# Human plasma lipids at 0, 2 and 4 h after a borage oil (gamma-linolenic acid) meal or a control fat meal

Healthy adults ate a test meal containing either borage oil, which is rich in the omega-6 fatty acid gamma-linolenic acid (GLA, 18:3n6), or a control fat made from corn, safflower, sunflower and olive oils. Each person took both meals on separate days in a blinded crossover design, and blood plasma was drawn fasting and 2 and 4 hours after eating. Plasma lipids were extracted and measured by reversed-phase LC-MS in positive ion mode on a TripleTOF instrument, as part of a comparison of lipidomics results across several mass spectrometry platforms.

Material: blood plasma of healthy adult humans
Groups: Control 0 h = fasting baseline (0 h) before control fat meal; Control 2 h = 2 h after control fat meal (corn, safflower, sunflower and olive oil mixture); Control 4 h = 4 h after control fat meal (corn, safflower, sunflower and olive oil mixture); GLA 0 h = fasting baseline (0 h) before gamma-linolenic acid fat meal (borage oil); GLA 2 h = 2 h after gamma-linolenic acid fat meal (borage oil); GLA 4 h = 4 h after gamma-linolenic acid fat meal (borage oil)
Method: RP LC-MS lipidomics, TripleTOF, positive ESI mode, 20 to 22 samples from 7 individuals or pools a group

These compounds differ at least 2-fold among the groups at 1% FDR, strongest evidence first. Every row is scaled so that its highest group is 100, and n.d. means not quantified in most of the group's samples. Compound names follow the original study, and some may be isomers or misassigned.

| Metabolite | Control 0 h | Control 2 h | Control 4 h | GLA 0 h | GLA 2 h | GLA 4 h |
| --- | --- | --- | --- | --- | --- | --- |
| TG 54:9 | <1 | <1 | <1 | <1 | 77 | 100 |
| TG 54:8 | <1 | <1 | <1 | <1 | 100 | 100 |
| TG 48:6 | <1 | 2 | 2 | <1 | 100 | 81 |
| TG 42:2 | <1 | 100 | 63 | <1 | 91 | 53 |
| TG 48:5 | <1 | 20 | 12 | <1 | 100 | 86 |
| TG 42:3 | 1 | 35 | 16 | 1 | 100 | 78 |
| TG 42:1 | <1 | 100 | 60 | <1 | 57 | 35 |
| TG 58:4 | 2 | 5 | 4 | 2 | 100 | 81 |
| TG 60:4 | 2 | 13 | 9 | 3 | 100 | 86 |
| TG 60:5 | 4 | 8 | 7 | 5 | 100 | 86 |
| TG 48:4 | 2 | 77 | 51 | 3 | 100 | 84 |
| TG 60:6 | 6 | 8 | 6 | 5 | 100 | 88 |
| TG 46:5 | 3 | 12 | 11 | 3 | 100 | 76 |
| TG 44:2 | 2 | 100 | 70 | 2 | 87 | 60 |
| TG 40:1 | 2 | 100 | 53 | 2 | 52 | 33 |
| TG 40:0 | 3 | 100 | 54 | 4 | 80 | 48 |
| TG 46:3 | 2 | 48 | 35 | 4 | 100 | 86 |
| TG 62:4 | 6 | 10 | 9 | 5 | 100 | 80 |
| TG 58:3 | 4 | 38 | 25 | 4 | 100 | 82 |
| TG 56:10 | 8 | 10 | 9 | 9 | 70 | 100 |
| TG 60:3 | 5 | 40 | 28 | 5 | 100 | 88 |
| TG 62:3 | 4 | 19 | 20 | 6 | 100 | 73 |
| TG 50:6 | 4 | 32 | 27 | 4 | 98 | 100 |
| TG 46:4 | 4 | 80 | 50 | 4 | 100 | 79 |
| TG 54:7 | 4 | 14 | 13 | 5 | 100 | 96 |
| TG 46:2 | 4 | 100 | 64 | 6 | 85 | 67 |
| TG 42:0 | 5 | 100 | 52 | 6 | 88 | 51 |
| TG 58:2 | 8 | 68 | 42 | 8 | 100 | 79 |
| TG 58:5 | 10 | 13 | 11 | 11 | 100 | 88 |
| TG 44:0 | 5 | 100 | 52 | 7 | 88 | 50 |
| TG 44:1 | 5 | 100 | 63 | 5 | 60 | 42 |
| TG 48:3 | 6 | 100 | 70 | 8 | 63 | 63 |
| TG 64:3 | 4 | 8 | 8 | 9 | 100 | 76 |
| TG 52:6 | 7 | 11 | 13 | 10 | 92 | 100 |
| DG 36:6 | 17 | 16 | 17 | 16 | 79 | 100 |
| TG 46:1 | 6 | 100 | 72 | 9 | 60 | 45 |
| TG 59:3 | 7 | 100 | 65 | 13 | 78 | 64 |
| TG 56:2 | 12 | 67 | 43 | 13 | 100 | 78 |
| TG 64:4 | 5 | 5 | 5 | 9 | 100 | 88 |
| TG 60:2 | 13 | 82 | 55 | 11 | 100 | 67 |
| DG 36:5 | 19 | 21 | 24 | 20 | 68 | 100 |
| TG 50:5 | 7 | 22 | 23 | 9 | 83 | 100 |
| TG 59:2 | 10 | 100 | 69 | 14 | 72 | 45 |
| TG 56:9 | 10 | 19 | 18 | 12 | 76 | 100 |
| TG 56:1 | 14 | 100 | 65 | 14 | 88 | 64 |
| TG 52:5 | 11 | 23 | 22 | 12 | 83 | 100 |
| TG 58:1 | 13 | 100 | 67 | 15 | 82 | 45 |
| TG 56:3 | 18 | 50 | 39 | 17 | 100 | 90 |
| LPC 18:3 | 26 | 26 | 10 | 24 | 59 | 100 |
| TG 54:6 | 14 | 54 | 45 | 15 | 95 | 100 |
| TG 57:1 | 16 | 100 | 82 | 17 | 74 | 49 |
| TG 56:4 | 25 | 43 | 40 | 23 | 100 | 91 |
| TG 62:2 | 7 | 57 | 17 | 14 | 100 | 61 |
| TG 58:6 | 23 | 36 | 36 | 35 | 100 | 96 |
| TG 60:1 | 23 | 100 | 55 | 20 | 65 | 41 |
| TG 54:5 | 28 | 100 | 84 | 29 | 75 | 75 |
| TG 54:4 | 32 | 100 | 83 | 31 | 70 | 61 |
| TG 57:2 | 27 | 100 | 72 | 28 | 97 | 57 |
| DG 36:4 | 29 | 47 | 51 | 27 | 71 | 100 |
| TG 54:1 | 29 | 100 | 66 | 33 | 98 | 62 |
| TG 54:3 | 33 | 100 | 76 | 35 | 68 | 53 |
| LPE 18:2 | 50 | 94 | 90 | 59 | 100 | 96 |

Highly unsaturated triglycerides such as TG 54:9 and TG 54:8, which fit two or three 18:3 chains, change little after the control fat but rise sharply at 2 and 4 h after the borage oil meal. Short and medium-chain triglycerides (TG 40:0 to 44:2) peak 2 h after both meals, so they reflect the meal itself rather than the test oil. Sum compositions do not separate isomers, so an 18:3 chain here could be gamma- or alpha-linolenic acid. The 20 to 22 samples per group come from repeated test days in only 7 people, so they are not independent individuals.